# Protein levels across human pancreatic cancer cell lines and HCT116 colon cancer cells [1-268 of 536]

Whole-cell urea lysates of seven human pancreatic ductal adenocarcinoma cell lines and the HCT116 colorectal cancer line were digested and analysed by single-shot label-free LC-MS/MS. These lysates were the protein background for phosphoproteomic profiling aimed at finding hyperactive kinases in each line.

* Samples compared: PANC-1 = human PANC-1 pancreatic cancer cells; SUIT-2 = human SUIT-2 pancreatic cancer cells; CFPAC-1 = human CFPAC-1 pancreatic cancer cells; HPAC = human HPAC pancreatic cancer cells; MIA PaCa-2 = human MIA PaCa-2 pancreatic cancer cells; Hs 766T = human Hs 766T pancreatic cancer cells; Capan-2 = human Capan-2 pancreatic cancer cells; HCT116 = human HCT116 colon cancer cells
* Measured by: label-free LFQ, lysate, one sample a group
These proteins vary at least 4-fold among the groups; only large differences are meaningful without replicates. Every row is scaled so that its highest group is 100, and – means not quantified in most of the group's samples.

| Symbol | PANC-1 | SUIT-2 | CFPAC-1 | HPAC | MIA PaCa-2 | Hs 766T | Capan-2 | HCT116 |
| --- | --- | --- | --- | --- | --- | --- | --- | --- |
| KRT8 | 37 | 30 | 37 | 100 | 29 | 12 | 44 | 13 |
| VIM/PRPH/DES/… | 100 | 38 | 23 | 12 | 20 | 2 | 3 | <1 |
| KRT18 | 28 | 29 | 20 | 100 | 34 | 11 | 40 | 9 |
| ANXA2/ANXA2P2 | 52 | 31 | 100 | 76 | 49 | 40 | 37 | 15 |
| TGM2/TGM5/TGM4 | 3 | <1 | 52 | 7 | 37 | 3 | 100 | – |
| FLNB | 14 | 30 | 23 | 100 | 36 | 31 | 21 | 5 |
| PLEC | 29 | 34 | 41 | 100 | 35 | 73 | 41 | 10 |
| KRT7 | – | – | 32 | 100 | 13 | – | 16 | – |
| HSP90AB1/HSP90AB3P | 53 | 40 | 30 | 21 | 27 | 39 | 18 | 100 |
| ACTN4/ACTN3 | 100 | 25 | 63 | 74 | 43 | 50 | 40 | 24 |
| MYH9/ACIN1/MYH7/… | 43 | 25 | 56 | 100 | 19 | 46 | 22 | 19 |
| AHNAK/NRIP1 | 100 | 46 | 67 | 77 | 73 | 58 | 39 | 2 |
| AKR1B1 | <1 | 1 | <1 | 100 | 4 | 5 | 17 | 1 |
| EZR | 17 | 42 | 100 | 80 | 40 | 19 | 48 | 54 |
| FLNA | 46 | 45 | 100 | 63 | 39 | 79 | 18 | 24 |
| S100A4 | 3 | 10 | – | 100 | 2 | 36 | 69 | 2 |
| S100A6 | 25 | 18 | 82 | 100 | 16 | 12 | 46 | 8 |
| S100A11 | 30 | 29 | 65 | 100 | 27 | 58 | 54 | 7 |
| ANXA1 | 19 | 22 | 68 | 55 | 90 | 100 | 42 | 63 |
| TMSB4X | 36 | 82 | 100 | 62 | 69 | 68 | 32 | 7 |
| MYOF | 23 | 23 | 49 | 37 | 25 | 100 | 21 | <1 |
| TAGLN2 | 30 | 13 | 100 | 68 | 13 | 9 | 18 | 6 |
| FASN | 76 | 45 | 86 | 55 | 23 | 34 | 66 | 100 |
| LGALS1 | 100 | 30 | 26 | 46 | 35 | 43 | 14 | 36 |
| ALDH3A1 | – | <1 | – | 4 | – | 100 | 19 | – |
| VCL | 100 | 80 | 73 | 54 | 27 | 42 | 29 | 21 |
| LDHB | 55 | 93 | 65 | – | 4 | 56 | – | 100 |
| TXN | 16 | 25 | 25 | 100 | 30 | 50 | 34 | 20 |
| G6PD | 100 | 5 | 36 | 44 | 3 | 57 | 9 | 15 |
| MYL6 | 52 | 29 | 57 | 100 | 27 | 41 | 32 | 24 |
| PYGB | 40 | 32 | 100 | 23 | 21 | 65 | 7 | 8 |
| PDIA4 | 49 | 35 | 72 | 33 | 15 | 28 | 100 | 41 |
| S100P | – | – | <1 | 100 | 6 | 1 | – | – |
| HSPB1 | 37 | 22 | 12 | 31 | 17 | 29 | 100 | 78 |
| CTSD | 58 | 7 | 6 | 79 | 9 | 7 | 100 | 4 |
| ALDH1A3 | 7 | 5 | 76 | 100 | 10 | 70 | 32 | 1 |
| FSCN1 | 95 | 17 | 27 | 19 | 3 | 100 | <1 | 70 |
| ANXA3 | – | – | 100 | 64 | 95 | 14 | 71 | 14 |
| AKR1C1/AKR1C4 | – | 5 | 19 | 41 | 9 | 100 | – | – |
| PSAP | 100 | 23 | 29 | 93 | 28 | 19 | 53 | 15 |
| DPYSL3 | 2 | 100 | 15 | 7 | 1 | 21 | <1 | <1 |
| COTL1 | 37 | 55 | 67 | 49 | 60 | 19 | 100 | 13 |
| ACTN1/ACTN2 | 33 | 26 | 100 | 20 | 50 | 26 | 30 | 20 |
| MT2A/MT1G/MT1H/… | 40 | 62 | 33 | 5 | 100 | 54 | 24 | 50 |
| MYL12A/MYL12B | 45 | 26 | 52 | 100 | 19 | 42 | 23 | 18 |
| SERPINB5 | – | – | 34 | 37 | 1 | 100 | 13 | 1 |
| FABP5/FABP5P3 | 10 | 20 | 15 | 19 | 43 | 10 | 18 | 100 |
| UGDH | 54 | 24 | 100 | 24 | 9 | 13 | 34 | 17 |
| CTTN | 55 | 40 | 23 | 100 | 36 | 30 | 46 | 12 |
| SPTAN1 | 39 | 68 | 100 | 78 | 38 | 32 | 42 | 23 |
| SPTBN1 | 37 | 58 | 100 | 60 | 25 | 25 | 32 | 19 |
| LASP1 | 14 | 29 | 100 | 42 | 43 | 21 | 42 | 14 |
| PHGDH | 33 | 42 | 16 | 100 | 22 | 49 | 6 | 11 |
| HSPH1 | 29 | 56 | 4 | 19 | 75 | 100 | 54 | <1 |
| PLAT | – | – | 19 | 100 | – | 3 | 7 | – |
| ANXA4 | 35 | 90 | 100 | 18 | 10 | 15 | 64 | 10 |
| PDIA6 | 57 | 53 | 100 | 55 | 44 | 36 | 82 | <1 |
| ECH1 | 100 | 4 | 23 | 43 | 10 | 7 | 29 | 9 |
| SFN | 31 | 20 | 65 | 100 | 29 | 40 | 91 | 79 |
| PRDX5 | 52 | 18 | 31 | 55 | 27 | 43 | 100 | 25 |
| NQO1 | – | <1 | 42 | 25 | 12 | 60 | 100 | 20 |
| CD44 | 100 | 61 | 17 | 2 | 17 | 41 | 1 | 9 |
| PDLIM1 | 33 | 7 | 68 | 30 | 3 | 100 | 17 | 5 |
| CAV1/CAV3 | 11 | 22 | 7 | 8 | 47 | 100 | 6 | – |
| DPYSL2 | 24 | 37 | 17 | 31 | 18 | 100 | 8 | 11 |
| CAPG | 23 | 18 | 30 | 14 | 15 | 13 | 100 | 9 |
| RIC8A | 100 | 16 | – | 3 | 27 | 14 | 36 | – |
| ALPP/ALPI | – | – | – | 100 | <1 | – | 8 | – |
| PFKP | 57 | 48 | 100 | 23 | 55 | 46 | 47 | 32 |
| MYH14 | 6 | – | 13 | 100 | – | – | 21 | 4 |
| IDH1 | 21 | 15 | 57 | 100 | 11 | 36 | 75 | 36 |
| AKAP12 | 13 | 13 | 5 | – | 18 | – | 4 | 100 |
| TPM4 | 18 | 22 | 36 | 41 | 44 | 34 | 100 | 25 |
| CAVIN1 | 31 | 13 | – | 5 | 81 | 100 | – | 5 |
| LMO7 | – | 1 | 20 | 100 | <1 | 5 | 4 | – |
| ANXA11/ANXA13 | 24 | 20 | 60 | 100 | 12 | 37 | 45 | 13 |
| NPEPPS/NPEPPSL1 | 40 | 46 | 85 | 77 | 30 | 24 | 100 | 35 |
| MVP | 53 | <1 | 78 | 24 | 45 | 100 | 97 | 13 |
| TPT1/TPT1P8 | 22 | 29 | 25 | 26 | 34 | 100 | 40 | 52 |
| TIMM50 | 100 | 3 | – | 5 | 5 | – | – | 3 |
| AGR2 | 15 | – | 100 | 84 | – | 2 | – | – |
| CTNNA1/CTNNA2/CTNNA3 | 13 | 4 | 66 | 65 | 3 | 39 | 100 | 21 |
| ANXA8L1 | – | – | – | <1 | – | 100 | – | – |
| PSAT1 | 54 | 73 | 9 | 100 | 70 | 56 | 6 | 30 |
| SQOR | 27 | 1 | 100 | – | – | – | <1 | – |
| UAP1 | 43 | 15 | – | 2 | 100 | 10 | 1 | <1 |
| CKB/CKM | 21 | – | – | – | – | 44 | – | 100 |
| ITGB1 | 83 | 47 | 100 | 44 | 51 | 26 | 69 | 20 |
| CAPN2/CAPN9 | 66 | 23 | 90 | 100 | 69 | 75 | 79 | 33 |
| NUMA1 | 26 | 42 | 36 | 100 | 43 | 30 | 38 | 7 |
| TFRC/TFR2 | 28 | 31 | 44 | 9 | 58 | 50 | 12 | 100 |
| DMBT1 | – | – | 2 | – | – | – | 100 | – |
| S100A10 | 42 | 31 | 86 | 100 | 31 | 52 | 38 | 14 |
| JUP | <1 | – | 100 | 40 | – | 4 | 83 | 27 |
| ANXA10 | – | – | 100 | <1 | – | – | – | – |
| SLC3A2 | 38 | 86 | 6 | 52 | 58 | 100 | 19 | 33 |
| CAST | 24 | 22 | 56 | 25 | 11 | 100 | 17 | 11 |
| FAM3C | – | 5 | 21 | 19 | 2 | 4 | 100 | 10 |
| PDLIM5 | 5 | 6 | 47 | 100 | 10 | 33 | 21 | 91 |
| PSME2 | 36 | 73 | 100 | 85 | 15 | 43 | 89 | 27 |
| ASPH | 11 | 3 | 100 | 9 | 3 | 2 | 24 | 3 |
| WARS1 | 31 | 50 | 74 | 100 | 68 | 46 | 23 | 23 |
| ANXA6 | 15 | 46 | 5 | – | 100 | 29 | 4 | 29 |
| SH3BGRL3 | 22 | 7 | 25 | 33 | 27 | 100 | 30 | 15 |
| ITGB4 | – | 58 | 89 | 45 | 70 | 92 | 100 | 2 |
| PLAU | – | 3 | 100 | – | 3 | – | – | – |
| HDGF | 22 | 35 | 48 | 82 | 60 | 56 | 100 | 22 |
| TJP2 | 1 | 3 | 31 | 100 | 28 | 10 | 54 | 2 |
| ERO1A/ERO1B | 16 | 14 | 100 | 32 | 11 | 7 | 89 | 12 |
| PRDX2 | 11 | 58 | 35 | 67 | 63 | 73 | 29 | 100 |
| LGALS3 | 25 | 19 | 100 | 56 | 13 | 11 | 69 | 24 |
| SDHA | 17 | 100 | 24 | 42 | 32 | 85 | 37 | 22 |
| CPOX | – | 1 | 3 | 2 | 2 | <1 | – | 100 |
| S100A2 | – | – | – | 15 | – | 100 | – | – |
| MTAP | – | 100 | 36 | 64 | – | 41 | 22 | 55 |
| EEF1A2 | 11 | – | 46 | 11 | – | – | 79 | 100 |
| NT5E | 20 | 32 | 12 | 20 | 72 | 34 | 100 | <1 |
| TJP1 | 5 | 17 | 100 | 76 | 17 | 5 | 16 | 18 |
| CAPN1 | 36 | 16 | 50 | 100 | 38 | 54 | 81 | 18 |
| LCN2 | – | – | 27 | 23 | 17 | – | 100 | – |
| PSME1 | 31 | 53 | 100 | 98 | 18 | 52 | 76 | 25 |
| NNMT | – | 35 | 100 | – | 36 | 9 | 22 | – |
| ANPEP | 100 | – | – | – | 14 | – | – | – |
| HSD17B4 | 20 | 28 | 38 | 40 | 22 | 26 | 100 | 30 |
| ALCAM | – | 1 | 90 | 67 | 100 | 2 | – | – |
| HLA-A/HLA-F | 65 | 40 | 100 | – | 22 | 51 | 34 | 15 |
| CTSB | 24 | 13 | 23 | 28 | 19 | 16 | 100 | 8 |
| CPNE1 | 23 | 20 | 46 | 16 | 12 | 100 | 25 | 12 |
| MAP4 | 100 | 43 | 18 | 30 | 50 | 39 | 17 | 42 |
| ACAT1 | 74 | 90 | 24 | 14 | 92 | 69 | 53 | 100 |
| RAP1B/RAP1BL | 100 | 37 | 58 | 41 | 40 | 35 | 33 | 24 |
| CTPS1 | 100 | 46 | 35 | 31 | 33 | 63 | 21 | 36 |
| EHD1 | 97 | 52 | 64 | 27 | 100 | 67 | 45 | 18 |
| LGALS3BP | 5 | – | 21 | 46 | 9 | 11 | 100 | 16 |
| PLS3 | 93 | 70 | 96 | 25 | 68 | 100 | 85 | 38 |
| PPL/ABT1/CEP78 | 2 | – | 26 | 100 | – | 6 | 78 | – |
| ASS1 | – | – | – | 100 | – | 4 | 2 | 1 |
| EHD2 | 9 | – | 8 | – | 36 | 100 | 2 | <1 |
| BLVRB | 11 | 3 | 38 | 30 | 7 | 19 | 100 | 20 |
| FHL1 | – | 6 | – | – | – | 100 | 10 | – |
| CD55 | – | – | 30 | 20 | 13 | 100 | – | – |
| CHORDC1 | 22 | 21 | 5 | 14 | 24 | 14 | 15 | 100 |
| KPNA2 | 48 | 47 | 19 | 8 | 46 | 39 | 13 | 100 |
| ITGA6 | 3 | 37 | 74 | 36 | 62 | 100 | 78 | – |
| PYGL | 2 | 32 | – | – | 11 | 47 | 3 | 100 |
| IGF2R | 100 | 3 | 3 | – | 2 | – | – | 1 |
| TTLL12 | – | 52 | 100 | 87 | 8 | 53 | 85 | 79 |
| OAT | 63 | 100 | 21 | – | 57 | 41 | – | 42 |
| CMPK1 | 30 | 33 | 100 | 48 | 26 | 47 | 27 | 21 |
| CLTA | 43 | 100 | 54 | 86 | 38 | 3 | 51 | 41 |
| INF2 | 37 | 11 | 100 | 10 | 27 | 25 | 45 | <1 |
| PGM1 | 51 | 24 | 100 | 55 | 44 | 25 | 38 | 42 |
| CAT | 49 | – | – | 5 | – | 100 | – | 11 |
| LAMB3 | – | – | 100 | 49 | 4 | – | 53 | – |
| CRABP2/CRABP1 | 100 | – | 94 | 5 | – | – | 84 | 77 |
| CLIC4 | 66 | 15 | 52 | 74 | 100 | 84 | 53 | 1 |
| AHNAK2 | 90 | 36 | 100 | 3 | 32 | 3 | 7 | – |
| AKR1C3 | – | 6 | 64 | 23 | 19 | 100 | 9 | – |
| SULT1A4/SULT1A3/SULT1A1 | – | – | 6 | – | – | 5 | 100 | – |
| SRI | 40 | 49 | 89 | 53 | 50 | 23 | 100 | 26 |
| PLS1 | 21 | 26 | 100 | 36 | – | 24 | 44 | 18 |
| CORO1C | 61 | 100 | 79 | 14 | 88 | 32 | 38 | 24 |
| GDA | – | 58 | 16 | 100 | 11 | – | 24 | – |
| ADK | 27 | 30 | 100 | 39 | 24 | 36 | 58 | 26 |
| PRPS1 | 100 | 54 | 30 | 20 | 32 | 40 | 26 | 47 |
| SERPINB1 | 4 | 4 | 84 | 55 | 7 | – | 100 | 6 |
| RBM3 | 75 | 27 | 5 | 39 | 64 | 100 | 36 | 19 |
| GOT1 | 75 | 49 | 79 | 90 | 8 | 55 | 53 | 100 |
| CKMT1A/CKMT2 | – | – | – | 11 | – | – | – | 100 |
| PGLS | 14 | 14 | 55 | 19 | 26 | 43 | 100 | 24 |
| ASNS | 81 | 100 | 5 | 56 | 42 | 16 | 4 | 40 |
| TACSTD2 | – | – | 34 | 100 | 9 | – | 91 | – |
| CNDP2 | 100 | 18 | 34 | 50 | 27 | 13 | 41 | 29 |
| EPCAM | – | 14 | 31 | 38 | 4 | – | 81 | 100 |
| ATP2A2/ATP2A1/ATP2A3 | 52 | 35 | 100 | 34 | 21 | 26 | 43 | 45 |
| ARHGDIB | – | 14 | 19 | 100 | 61 | 40 | 13 | – |
| MCM2 | 38 | 38 | 23 | 32 | 50 | 30 | 52 | 100 |
| RRBP1 | 24 | 3 | 100 | 22 | 12 | 33 | 31 | 10 |
| PFAS | 37 | 66 | 14 | <1 | 100 | 46 | 1 | 47 |
| ACADM | 13 | 15 | – | 100 | 10 | 27 | 29 | 23 |
| EPB41L1 | – | 5 | 13 | 35 | – | 100 | 27 | – |
| GSR | 8 | 24 | 53 | 54 | 11 | 100 | 32 | 90 |
| CARS1 | 100 | 8 | 3 | 15 | 16 | 8 | 12 | – |
| PTGR1 | 8 | 14 | 12 | 100 | – | 49 | 5 | 14 |
| CBR1 | 21 | 85 | 100 | 22 | 51 | 93 | 60 | – |
| PFN2 | 63 | 50 | 72 | 31 | 30 | 21 | 100 | 34 |
| CCN1 | 69 | 5 | 7 | – | 100 | 4 | – | – |
| PDXK | 26 | 93 | 99 | 100 | 26 | 22 | 95 | 17 |
| TES | 33 | 38 | 71 | 100 | 2 | 40 | 59 | 38 |
| PRMT1/PRMT8 | 56 | 74 | 19 | 71 | 67 | 72 | 68 | 100 |
| TUBB6 | 58 | 51 | 20 | – | 100 | – | 16 | 46 |
| LAMP1 | 27 | 36 | 13 | 68 | 47 | 64 | 100 | 16 |
| GMPS | 67 | 87 | 68 | 15 | 49 | 92 | 100 | 98 |
| USP14 | 54 | 100 | 23 | 42 | 82 | 50 | 44 | 40 |
| H2AZ2/H2AZ1 | 17 | 25 | 39 | 30 | 32 | 30 | 48 | 100 |
| EGFR/ERBB2 | 43 | 27 | 16 | 18 | 100 | 7 | 25 | 7 |
| TBCB | 100 | 23 | 20 | 24 | 19 | 28 | 17 | 20 |
| GDI1 | 100 | 20 | 22 | 48 | 12 | 42 | 18 | 21 |
| FHL2 | 67 | 61 | 43 | 100 | 17 | 14 | 52 | 16 |
| TPM2 | 23 | 31 | 36 | 27 | 39 | 48 | 100 | 29 |
| CRIP1 | 58 | – | 56 | 21 | – | 100 | – | – |
| DNAJA1 | 28 | 28 | 20 | 24 | 38 | 67 | 23 | 100 |
| ITGA2 | 100 | 33 | 76 | 79 | 27 | 7 | 57 | 4 |
| VASP | 35 | 44 | 52 | 68 | 35 | 53 | 100 | 9 |
| HADH | 8 | 23 | 44 | 70 | 30 | 26 | 100 | 24 |
| PABPC4/PABPC4L | 48 | 31 | 20 | 35 | 36 | 100 | 25 | 36 |
| SUGT1 | 37 | 57 | 21 | 39 | 55 | 100 | 60 | 43 |
| HMGCS1/HMGCS2 | – | – | 18 | 23 | – | 15 | 5 | 100 |
| MCM5 | 32 | 23 | 14 | 17 | 34 | 20 | 42 | 100 |
| LIMA1 | 40 | 22 | 46 | 49 | 49 | 30 | 100 | 10 |
| ACO2 | 41 | 33 | 40 | 100 | 18 | 74 | 57 | 15 |
| CD9 | 14 | 51 | 14 | 65 | 45 | 59 | 100 | 23 |
| B2M | 56 | 42 | 86 | 33 | 26 | 100 | 92 | 16 |
| TUBA4A | – | 48 | 57 | 22 | 36 | 100 | 50 | 20 |
| PPID | 6 | 4 | 2 | 2 | 4 | – | 1 | 100 |
| HMGB2 | 30 | 46 | 34 | 49 | 39 | 20 | 100 | 48 |
| CDV3 | 57 | 44 | 28 | 22 | 100 | 32 | 29 | 44 |
| PXN | 100 | 34 | 41 | 14 | 38 | 15 | 7 | 16 |
| FDPS | 36 | – | 100 | 57 | 20 | 81 | 87 | 51 |
| NOLC1 | 58 | 57 | 38 | 31 | 40 | 31 | 23 | 100 |
| ERAP2 | – | 2 | – | – | – | 100 | 89 | – |
| LRRC59 | 44 | 44 | 100 | 32 | 40 | 32 | 22 | 66 |
| GSTM3 | 48 | 31 | 100 | – | 5 | 11 | – | – |
| PNP | 30 | 75 | 100 | 47 | 24 | 48 | 34 | 72 |
| CTSC | 11 | 3 | 24 | 12 | 45 | – | 100 | 20 |
| IGF2BP3 | 94 | 68 | 80 | 52 | 48 | 20 | 40 | 100 |
| LAMC2 | – | – | 100 | 61 | 10 | – | 72 | – |
| HMGA1 | 25 | 54 | 82 | 37 | 88 | 15 | 57 | 100 |
| PACSIN2 | 26 | 21 | 100 | 69 | 12 | 37 | 24 | 22 |
| CLTB | 32 | 33 | 32 | 28 | 17 | 100 | 23 | 11 |
| ME1 | 35 | 28 | – | – | – | 7 | – | 100 |
| MCM4/MCM8 | 40 | 49 | 22 | 34 | 57 | 35 | 69 | 100 |
| RCN1 | 91 | 54 | 18 | 86 | 63 | 38 | 100 | 43 |
| GSN/DNAI7 | 100 | 13 | 42 | 67 | 45 | 74 | 79 | – |
| LAD1 | – | – | 100 | 22 | – | – | 40 | 21 |
| EPB41L2 | 100 | 93 | 18 | – | 89 | 3 | 25 | 36 |
| MYO1C | 93 | 51 | 19 | 47 | 100 | 42 | 40 | 40 |
| ADSS2 | 32 | 21 | 47 | 46 | 19 | 100 | 52 | 32 |
| CRYZ | 15 | 58 | 100 | 6 | – | 17 | 45 | 26 |
| IDH2 | 53 | 7 | 100 | 17 | 25 | 23 | 43 | 19 |
| TUBB3 | 100 | 16 | 26 | 8 | 16 | 13 | 5 | – |
| ACOT7/ACOT7L | 57 | 48 | 45 | 6 | 55 | 95 | 7 | 100 |
| GLRX3 | 86 | 100 | 96 | 41 | 48 | 98 | 47 | 21 |
| PDLIM7 | 10 | 20 | 100 | 50 | 30 | 18 | 39 | 25 |
| EIF4G2 | 100 | 42 | 20 | 25 | 33 | 42 | 40 | 44 |
| UGP2 | 58 | 49 | 84 | 95 | 60 | 30 | 100 | 2 |
| VDAC3 | 19 | 63 | 64 | 100 | 27 | 42 | 75 | 65 |
| DDX21 | 93 | 93 | 36 | 35 | 73 | 78 | 13 | 100 |
| NCEH1 | 30 | 56 | 92 | 10 | 24 | 22 | 100 | – |
| ITGAV | 37 | 31 | 52 | – | 19 | 15 | 100 | – |
| NHERF1 | 31 | 31 | 35 | 100 | 24 | 29 | 29 | 52 |
| SLC2A1 | – | 11 | 53 | 12 | 27 | 100 | 35 | 40 |
| ALDH7A1 | 15 | 45 | 100 | 87 | 14 | 48 | 89 | 58 |
| METAP2 | 8 | 2 | 14 | – | – | 5 | 7 | 100 |
| NPC2 | 20 | – | 10 | 49 | 16 | 14 | 100 | 14 |
| SLK | 6 | 67 | 50 | 82 | 4 | 100 | 69 | 2 |
| LYPLA1 | 40 | 70 | 41 | 100 | 65 | 33 | 56 | 23 |
| MACROH2A1 | 19 | 35 | 59 | 69 | 29 | 32 | 100 | 54 |
| SERPINB6 | 62 | 20 | 100 | 52 | 37 | 31 | 34 | 41 |
| STAT1 | 57 | 15 | 38 | 89 | 14 | 100 | 39 | 33 |
| AKR1C2 | – | – | 11 | 100 | 15 | 34 | – | – |
| TPM1 | 31 | 39 | 100 | 26 | 23 | 25 | 30 | 15 |
| STAT3 | 100 | 23 | 23 | 24 | 22 | 41 | 26 | 12 |
| DSP | – | – | 100 | 67 | – | 20 | 43 | 61 |
| PFKFB2/PFKFB4 | – | – | – | 1 | 1 | 100 | <1 | – |
| ABHD10 | – | 18 | 17 | 19 | 28 | 12 | 24 | 100 |
| GOLM1 | – | 14 | – | 57 | – | – | 100 | – |
| SAE1 | 100 | 36 | 42 | 66 | 46 | 19 | 44 | 78 |

Keratins 8, 18 and 7 are highest in HPAC. Keratin 7 is not detected in PANC-1, SUIT-2, Hs 766T or HCT116, which fits the usual keratin 7-negative pattern of colorectal cancer. Vimentin is highest in PANC-1, while some proteins are nearly confined to single lines, such as AKR1B1 and SLC12A2 in HPAC and ALDH3A1 in Hs 766T; LDHB is not detected in HPAC or Capan-2.